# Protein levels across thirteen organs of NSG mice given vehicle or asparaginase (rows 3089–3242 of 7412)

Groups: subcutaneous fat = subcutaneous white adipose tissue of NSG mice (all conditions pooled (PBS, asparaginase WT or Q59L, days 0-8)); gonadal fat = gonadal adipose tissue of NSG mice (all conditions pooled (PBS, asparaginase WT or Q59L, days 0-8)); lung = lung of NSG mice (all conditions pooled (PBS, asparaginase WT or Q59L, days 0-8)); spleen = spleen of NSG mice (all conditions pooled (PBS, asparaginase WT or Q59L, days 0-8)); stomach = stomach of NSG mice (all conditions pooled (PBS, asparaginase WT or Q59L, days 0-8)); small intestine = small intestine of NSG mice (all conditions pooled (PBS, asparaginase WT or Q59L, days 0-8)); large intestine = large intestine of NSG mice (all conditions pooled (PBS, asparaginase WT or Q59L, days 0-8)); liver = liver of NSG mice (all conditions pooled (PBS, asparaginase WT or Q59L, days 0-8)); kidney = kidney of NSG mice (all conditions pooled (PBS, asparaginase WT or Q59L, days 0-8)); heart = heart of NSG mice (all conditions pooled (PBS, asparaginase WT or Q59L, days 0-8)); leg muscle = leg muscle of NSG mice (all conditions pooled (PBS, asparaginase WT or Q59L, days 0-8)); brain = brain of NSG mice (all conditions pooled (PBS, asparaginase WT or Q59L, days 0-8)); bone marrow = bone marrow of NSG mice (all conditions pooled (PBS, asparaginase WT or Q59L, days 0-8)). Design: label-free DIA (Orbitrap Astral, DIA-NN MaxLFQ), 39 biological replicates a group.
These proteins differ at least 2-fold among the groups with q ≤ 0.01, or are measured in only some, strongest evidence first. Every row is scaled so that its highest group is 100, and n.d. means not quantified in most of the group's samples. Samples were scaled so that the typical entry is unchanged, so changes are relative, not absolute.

Gene name,Protein,subcutaneous fat,gonadal fat,lung,spleen,stomach,small intestine,large intestine,liver,kidney,heart,leg muscle,brain,bone marrow
Mdp1,Magnesium-dependent phosphatase 1,35,39,23,22,19,n.d.,30,26,31,100,55,30,24
Ghitm,Growth hormone-inducible transmembrane protein,42,33,29,60,43,100,50,19,52,88,47,56,53
Ppp6r2,Serine/threonine-protein phosphatase 6 regulatory subunit 2,26,19,34,44,29,n.d.,36,24,21,28,44,100,35
Nifk,MKI67 FHA domain-interacting nucleolar phosphoprotein,n.d.,39,34,48,36,100,37,65,33,28,n.d.,19,30
Osbpl6,Oxysterol-binding protein-related protein 6,n.d.,n.d.,100,n.d.,23,39,19,n.d.,94,38,60,88,n.d.
Tars3,"Threonine--tRNA ligase 2, cytoplasmic",n.d.,19,33,75,35,n.d.,23,30,n.d.,90,100,100,80
Luzp1,Leucine zipper protein 1,38,32,52,27,48,100,70,40,48,37,n.d.,62,19
Dnajb1,DnaJ homolog subfamily B member 1,39,46,43,100,58,63,48,48,43,27,19,67,90
Unc119,Protein unc-119 homolog A,55,100,37,58,19,n.d.,29,n.d.,n.d.,n.d.,n.d.,42,82
Arl8b,ADP-ribosylation factor-like protein 8B,52,43,84,45,49,38,42,19,32,27,25,100,44
Acp1,Low molecular weight phosphotyrosine protein phosphatase,28,29,26,35,26,n.d.,22,39,19,58,100,33,29
Pin4,Peptidyl-prolyl cis-trans isomerase NIMA-interacting 4,35,46,47,62,42,19,46,77,47,40,100,42,85
Prune1,Exopolyphosphatase PRUNE1,38,51,42,63,47,19,28,27,31,41,90,100,54
Pars2,"Probable proline--tRNA ligase, mitochondrial",19,25,20,25,38,29,37,36,41,100,53,54,25
Ubqln4,Ubiquilin-4,35,35,24,19,28,61,44,63,54,80,100,57,32
Pram1,PML-RARA-regulated adapter molecule 1,n.d.,n.d.,15,22,n.d.,n.d.,n.d.,n.d.,n.d.,n.d.,n.d.,n.d.,100
Actn4,Alpha-actinin-4,54,57,57,54,95,75,93,50,100,29,19,26,42
Hp,Haptoglobin,68,64,15,21,n.d.,n.d.,n.d.,33,50,100,67,32,81
Aspg,60 kDa lysophospholipase,n.d.,n.d.,n.d.,n.d.,n.d.,n.d.,17,100,28,n.d.,n.d.,n.d.,n.d.
Xpo5,Exportin-5,24,23,50,98,51,61,37,19,23,n.d.,n.d.,63,100
Ablim3,Actin-binding LIM protein 3,60,58,100,n.d.,n.d.,n.d.,n.d.,20,n.d.,26,19,27,n.d.
Acot4,Peroxisomal succinyl-coenzyme A thioesterase,22,42,54,27,74,19,n.d.,35,100,n.d.,n.d.,44,n.d.
Gpaa1,GPI-anchor transamidase component GPAA1,19,25,19,27,35,100,30,19,n.d.,n.d.,21,34,30
Adck1,AarF domain-containing protein kinase 1,25,22,28,24,39,n.d.,23,n.d.,39,100,53,69,19
Fhod3,FH1/FH2 domain-containing protein 3,28,28,n.d.,85,n.d.,n.d.,n.d.,n.d.,19,46,n.d.,26,100
Ddx5,Probable ATP-dependent RNA helicase DDX5,34,37,62,57,58,46,61,43,39,19,20,59,100
Mapk8ip3,C-Jun-amino-terminal kinase-interacting protein 3,27,21,31,26,25,29,19,n.d.,22,46,n.d.,100,19
Irgq,Immunity-related GTPase family Q protein,23,28,19,19,30,28,31,33,27,23,23,100,23
Cbl,E3 ubiquitin-protein ligase CBL,31,32,49,72,26,39,33,29,19,n.d.,n.d.,43,100
Cyria,CYFIP-related Rac1 interactor A,20,19,60,100,28,n.d.,26,n.d.,n.d.,n.d.,n.d.,95,23
Inpp5b,"Type II inositol 1,4,5-trisphosphate 5-phosphatase",24,23,100,75,33,39,24,28,64,n.d.,n.d.,19,84
Ptp4a2,Protein tyrosine phosphatase type IVA 2,68,76,33,53,47,27,100,42,24,19,47,53,49
Bspry,B box and SPRY domain-containing protein,n.d.,n.d.,19,n.d.,35,50,100,n.d.,39,n.d.,n.d.,n.d.,n.d.
Dnpep,Aspartyl aminopeptidase,59,54,39,20,43,100,55,33,28,86,58,37,19
Mrpl48,Large ribosomal subunit protein mL48,34,38,19,35,38,n.d.,67,34,61,100,n.d.,44,35
Mocs2,Molybdopterin synthase catalytic subunit,57,53,19,20,22,64,19,100,81,35,60,30,n.d.
Ap1m1,AP-1 complex subunit mu-1,54,52,80,84,46,31,37,41,67,19,27,100,86
Utp15,U3 small nucleolar RNA-associated protein 15 homolog,24,25,25,28,35,100,40,44,25,n.d.,n.d.,19,32
Csgalnact2,Chondroitin sulfate N-acetylgalactosaminyltransferase 2,n.d.,n.d.,20,n.d.,n.d.,n.d.,n.d.,n.d.,n.d.,100,n.d.,n.d.,19
Cdc42,Cell division control protein 42 homolog,56,50,100,81,61,31,47,24,26,22,19,67,100
Rab3gap2,Rab3 GTPase-activating protein non-catalytic subunit,38,40,40,37,36,42,28,22,24,20,19,100,39
Nt5e,5'-nucleotidase,45,28,100,75,40,29,31,22,55,33,47,21,19
Ube2n,Ubiquitin-conjugating enzyme E2 N,60,67,59,45,63,19,64,54,52,69,86,100,43
Poglut1,Protein O-glucosyltransferase 1,60,56,34,81,31,62,25,19,20,21,29,30,100
Sash3,SAM and SH3 domain-containing protein 3,20,n.d.,19,58,n.d.,n.d.,n.d.,n.d.,n.d.,n.d.,n.d.,n.d.,100
Nap1l1,Nucleosome assembly protein 1-like 1,70,100,46,68,19,25,25,23,47,30,30,69,71
Hoxa5,Homeobox protein Hox-A5,n.d.,n.d.,100,n.d.,n.d.,n.d.,15,n.d.,n.d.,n.d.,n.d.,n.d.,n.d.
Dusp3,Dual specificity protein phosphatase 3,59,62,67,27,38,n.d.,54,21,19,64,100,60,23
Rpl10,Large ribosomal subunit protein uL16,19,24,32,80,42,22,42,37,25,28,26,21,100
Csf1r,Macrophage colony-stimulating factor 1 receptor,100,66,30,90,19,n.d.,25,43,24,39,69,20,48
Larp1b,La ribonucleoprotein 1B,28,26,n.d.,24,26,81,22,100,51,45,28,n.d.,19
Apba1,Amyloid-beta A4 precursor protein-binding family A member 1,29,26,30,n.d.,n.d.,n.d.,19,n.d.,n.d.,n.d.,n.d.,100,n.d.
Cd48,CD48 antigen,56,47,19,100,n.d.,n.d.,n.d.,n.d.,n.d.,n.d.,n.d.,n.d.,69
Irf2bpl,Probable E3 ubiquitin-protein ligase IRF2BPL,43,48,46,37,49,100,50,42,42,64,50,40,19
Washc4,WASH complex subunit 4,30,24,54,49,34,19,26,27,39,100,n.d.,42,44
Heg1,Protein HEG homolog 1,63,42,74,37,25,n.d.,32,n.d.,19,38,n.d.,100,n.d.
Eepd1,Endonuclease/exonuclease/phosphatase family domain-containing protein 1,63,100,19,n.d.,29,33,19,21,n.d.,n.d.,79,28,n.d.
Bmpr2,Bone morphogenetic protein receptor type-2,n.d.,22,100,21,32,n.d.,19,n.d.,26,n.d.,n.d.,82,n.d.
Fmnl1,Formin-like protein 1,28,26,51,79,21,22,19,39,34,28,n.d.,53,100
Snx9,Sorting nexin-9,81,75,78,73,90,74,70,59,100,23,31,19,70
Tmem245,Transmembrane protein 245,73,100,n.d.,40,29,n.d.,19,n.d.,n.d.,n.d.,n.d.,31,23
Enpp4,Bis(5'-adenosyl)-triphosphatase enpp4,97,84,100,82,62,69,44,93,43,41,74,19,61
Ctnnal1,Alpha-catulin,31,34,29,19,69,49,43,100,81,71,83,33,39
Lactb,"Serine beta-lactamase-like protein LACTB, mitochondrial",23,28,19,33,26,28,26,100,88,67,79,49,35
Dtymk,Thymidylate kinase,30,37,20,67,32,19,34,32,32,37,n.d.,48,100
Llgl2,LLGL scribble cell polarity complex component 2,20,19,100,n.d.,92,40,85,23,62,20,n.d.,n.d.,n.d.
Pomgnt2,"Protein O-linked-mannose beta-1,4-N-acetylglucosaminyltransferase 2",31,37,29,19,28,n.d.,41,n.d.,n.d.,n.d.,30,100,21
Engase,Cytosolic endo-beta-N-acetylglucosaminidase,77,49,30,55,100,63,84,30,27,25,33,19,53
Rcn1,Reticulocalbin-1,100,85,86,41,52,58,58,50,49,56,48,44,19
Cstb,Cystatin-B,95,100,46,25,60,19,66,65,89,27,37,36,30
Naprt,Nicotinate phosphoribosyltransferase,24,29,29,29,45,50,45,100,46,69,37,19,25
Psma3,Proteasome subunit alpha type-3,84,92,60,55,62,19,75,64,48,97,100,79,61
Adissp,Adipose-secreted signaling protein,100,85,26,44,25,46,30,19,28,n.d.,n.d.,97,61
Cd47,Leukocyte surface antigen CD47,25,19,24,100,n.d.,n.d.,n.d.,n.d.,n.d.,n.d.,n.d.,59,56
Rock2,Rho-associated protein kinase 2,43,49,72,67,59,47,46,19,25,33,33,100,59
Pex16,Peroxisomal membrane protein PEX16,87,100,25,30,29,n.d.,19,65,40,n.d.,n.d.,24,39
Col18a1,Collagen alpha-1(XVIII) chain,85,91,69,29,81,45,40,52,100,35,32,19,n.d.
Arap3,"Arf-GAP with Rho-GAP domain, ANK repeat and PH domain-containing protein 3",53,43,73,68,21,n.d.,19,n.d.,59,46,n.d.,n.d.,100
Ripor1,Rho family-interacting cell polarization regulator 1,31,34,100,36,20,n.d.,19,n.d.,29,46,n.d.,40,39
Slfn5,Schlafen family member 5,77,63,100,81,25,79,21,28,32,33,n.d.,19,48
Rps9,Small ribosomal subunit protein uS4,28,30,23,78,58,48,48,63,30,41,19,23,100
Ivns1abp,Influenza virus NS1A-binding protein homolog,25,39,n.d.,37,47,n.d.,29,42,35,100,50,19,32
Acad9,"Complex I assembly factor ACAD9, mitochondrial",48,62,25,19,58,35,33,39,70,100,41,42,21
Dcun1d2,DCN1-like protein 2,25,22,26,n.d.,19,n.d.,23,n.d.,n.d.,72,100,41,22
Xpo7,Exportin-7,31,32,74,85,48,54,41,34,30,21,19,88,100
Reep3,Receptor expression-enhancing protein 3,34,35,36,22,46,100,31,60,23,n.d.,n.d.,19,22
Arl2,ADP-ribosylation factor-like protein 2,81,100,68,72,60,71,54,20,56,51,62,90,74
Snx30,Sorting nexin-30,40,27,38,42,23,n.d.,20,39,38,n.d.,n.d.,100,37
Mrps2,Small ribosomal subunit protein uS2m,41,37,20,34,47,49,53,72,80,100,72,41,38
Calr,Calreticulin,56,55,22,44,31,30,51,100,56,26,31,20,58
Lysmd2,LysM and putative peptidoglycan-binding domain-containing protein 2,n.d.,n.d.,38,n.d.,n.d.,n.d.,20,n.d.,n.d.,34,n.d.,100,n.d.
Ash2l,Set1/Ash2 histone methyltransferase complex subunit ASH2,31,27,40,46,27,100,49,20,40,27,36,40,43
Nipa1,Magnesium transporter NIPA1,n.d.,20,53,44,51,n.d.,20,n.d.,n.d.,n.d.,n.d.,100,32
Macroh2a2,Core histone macro-H2A.2,37,31,100,n.d.,51,61,54,20,47,38,n.d.,65,n.d.
Rad23a,UV excision repair protein RAD23 homolog A,37,36,20,28,23,38,28,34,48,55,100,30,25
Bax,Apoptosis regulator BAX,47,52,100,70,64,100,68,38,29,30,20,47,60
Stxbp6,Syntaxin-binding protein 6,46,24,61,n.d.,27,20,32,n.d.,23,n.d.,n.d.,100,n.d.
Tmsb4x,Thymosin beta-4,53,54,100,34,47,65,50,20,30,33,20,33,35
Tln2,Talin-2,66,75,43,20,44,29,36,24,43,100,55,82,22
Top2b,DNA topoisomerase 2-beta,51,54,100,20,72,89,72,35,41,35,35,55,33
Def6,Differentially expressed in FDCP 6,21,20,24,51,24,n.d.,n.d.,n.d.,n.d.,n.d.,n.d.,n.d.,100
Amt,"Aminomethyltransferase, mitochondrial",n.d.,n.d.,20,n.d.,32,n.d.,37,89,100,n.d.,n.d.,41,n.d.
Cttnbp2,Cortactin-binding protein 2,n.d.,n.d.,13,14,n.d.,n.d.,13,n.d.,n.d.,n.d.,n.d.,100,n.d.
Myadm,Myeloid-associated differentiation marker,50,49,100,94,51,n.d.,25,n.d.,n.d.,30,n.d.,43,20
Gnpda2,Glucosamine-6-phosphate deaminase 2,94,96,62,66,62,20,93,70,57,70,43,100,42
Pacc1,Proton-activated chloride channel,n.d.,n.d.,37,100,33,n.d.,20,n.d.,67,n.d.,n.d.,38,80
Plxnb1,Plexin-B1,n.d.,n.d.,23,25,26,n.d.,23,20,20,35,n.d.,100,n.d.
Gfod1,Glucose-fructose oxidoreductase domain-containing protein 1,22,24,40,35,20,n.d.,n.d.,n.d.,n.d.,38,n.d.,100,31
Dnajc30,"DnaJ homolog subfamily C member 30, mitochondrial",29,24,n.d.,30,31,n.d.,37,28,27,100,57,69,20
Fam81a,Protein FAM81A,n.d.,n.d.,16,n.d.,n.d.,n.d.,n.d.,n.d.,n.d.,n.d.,n.d.,100,n.d.
Mtss1,Protein MTSS 1,46,38,49,41,20,48,26,100,46,n.d.,n.d.,45,34
Mrpl9,Large ribosomal subunit protein bL9m,45,44,20,43,56,n.d.,70,51,66,100,51,43,45
Stx6,Syntaxin-6,76,69,48,40,47,33,44,20,42,n.d.,n.d.,100,88
Egln1,Egl nine homolog 1,35,40,27,28,30,n.d.,23,20,29,100,66,34,26
Stau1,Double-stranded RNA-binding protein Staufen homolog 1,31,34,31,34,30,63,30,100,44,31,20,23,28
Add3,Gamma-adducin,55,46,74,30,37,48,48,20,78,31,30,100,30
Htt,Huntingtin,36,31,46,42,38,39,32,20,42,23,n.d.,100,42
Apoc3,Apolipoprotein C-III,100,83,87,n.d.,20,n.d.,n.d.,76,61,84,n.d.,22,28
Spry2,Protein sprouty homolog 2,n.d.,n.d.,20,n.d.,n.d.,n.d.,42,n.d.,n.d.,n.d.,n.d.,100,n.d.
Arhgap35,Rho GTPase-activating protein 35,29,27,44,30,34,36,27,33,32,n.d.,n.d.,100,20
Arhgap26,Rho GTPase-activating protein 26,20,22,32,25,43,48,22,n.d.,23,n.d.,n.d.,100,27
Chit1,Chitotriosidase-1,21,n.d.,n.d.,20,76,n.d.,n.d.,n.d.,n.d.,n.d.,n.d.,n.d.,100
Tap2,Antigen peptide transporter 2,59,49,84,92,27,100,33,36,20,n.d.,n.d.,n.d.,60
Dap3,Small ribosomal subunit protein mS29,42,44,20,30,56,68,74,60,93,100,51,49,35
Filip1,Filamin-A-interacting protein 1,n.d.,20,21,n.d.,38,51,27,n.d.,n.d.,99,100,n.d.,n.d.
Gal,Galanin peptides,n.d.,n.d.,n.d.,n.d.,35,57,100,n.d.,n.d.,n.d.,n.d.,20,n.d.
Atp9a,Probable phospholipid-transporting ATPase IIA,43,45,62,29,50,34,35,27,41,34,n.d.,100,20
Isy1,Pre-mRNA-splicing factor ISY1 homolog,39,50,39,20,29,47,44,100,48,35,37,26,30
Ptpn1,Tyrosine-protein phosphatase non-receptor type 1,34,35,64,100,33,27,27,29,20,20,29,29,58
Slc25a29,Mitochondrial basic amino acids transporter,n.d.,21,n.d.,n.d.,27,n.d.,20,n.d.,n.d.,100,n.d.,37,n.d.
Raver1,Ribonucleoprotein PTB-binding 1,30,30,47,93,43,100,59,29,34,n.d.,n.d.,20,94
Ccar1,Cell division cycle and apoptosis regulator protein 1,37,38,77,92,53,74,72,43,72,20,29,48,100
Kif16b,Kinesin-like protein KIF16B,35,22,29,100,39,63,35,n.d.,55,56,n.d.,20,96
Q9CYS6,Uncharacterized protein C2orf72 homolog,n.d.,n.d.,n.d.,n.d.,20,n.d.,28,100,n.d.,n.d.,n.d.,46,n.d.
Rgs3,Regulator of G-protein signaling 3,100,42,74,66,49,57,41,23,17,41,n.d.,63,44
H2-Q4,"Histocompatibility 2, Q region locus 4",97,100,49,63,n.d.,n.d.,20,59,n.d.,21,n.d.,n.d.,80
Dcaf8,DDB1- and CUL4-associated factor 8,46,52,20,38,20,50,21,25,37,47,100,25,48
Ppat,Amidophosphoribosyltransferase,23,20,22,82,34,44,36,37,35,38,48,37,100
Arhgap15,Rho GTPase-activating protein 15,n.d.,n.d.,20,72,n.d.,n.d.,n.d.,n.d.,n.d.,n.d.,n.d.,n.d.,100
Nadk,NAD kinase,55,57,28,48,31,61,34,41,29,n.d.,n.d.,20,100
Osbpl3,Oxysterol-binding protein-related protein 3,n.d.,n.d.,44,n.d.,53,28,20,n.d.,100,32,n.d.,34,n.d.
Themis2,Protein THEMIS2,30,20,29,100,n.d.,n.d.,n.d.,n.d.,n.d.,n.d.,n.d.,n.d.,57
Ppp1r2,Protein phosphatase inhibitor 2,63,48,58,23,34,86,49,23,43,99,100,90,20
Nop9,Nucleolar protein 9,23,25,55,100,47,48,38,38,23,n.d.,n.d.,20,100
Itm2c,Integral membrane protein 2C,n.d.,n.d.,32,18,n.d.,n.d.,n.d.,n.d.,n.d.,n.d.,n.d.,100,n.d.
Glb1,Beta-galactosidase,53,55,23,100,37,37,58,34,59,26,n.d.,20,64
Unc13d,Protein unc-13 homolog D,n.d.,n.d.,95,73,n.d.,n.d.,20,n.d.,n.d.,n.d.,n.d.,n.d.,100
Ccdc134,Coiled-coil domain-containing protein 134,47,29,42,47,32,45,35,47,n.d.,n.d.,100,20,49
Sf3b6,Splicing factor 3B subunit 6,46,47,66,91,65,56,63,46,36,20,27,45,100
Ykt6,Synaptobrevin homolog YKT6,64,53,72,50,100,25,50,20,26,21,40,95,62
Stt3a,Dolichyl-diphosphooligosaccharide--protein glycosyltransferase subunit STT3A,47,47,65,69,100,45,86,79,29,20,24,23,58
Hypk,Huntingtin-interacting protein K,58,45,34,23,39,100,50,46,93,72,80,41,20
Copb2,Coatomer subunit beta',60,62,44,39,77,50,100,52,50,29,20,27,41
Tcaf2,TRPM8 channel-associated factor 2,71,80,77,51,100,30,69,n.d.,20,n.d.,n.d.,n.d.,n.d.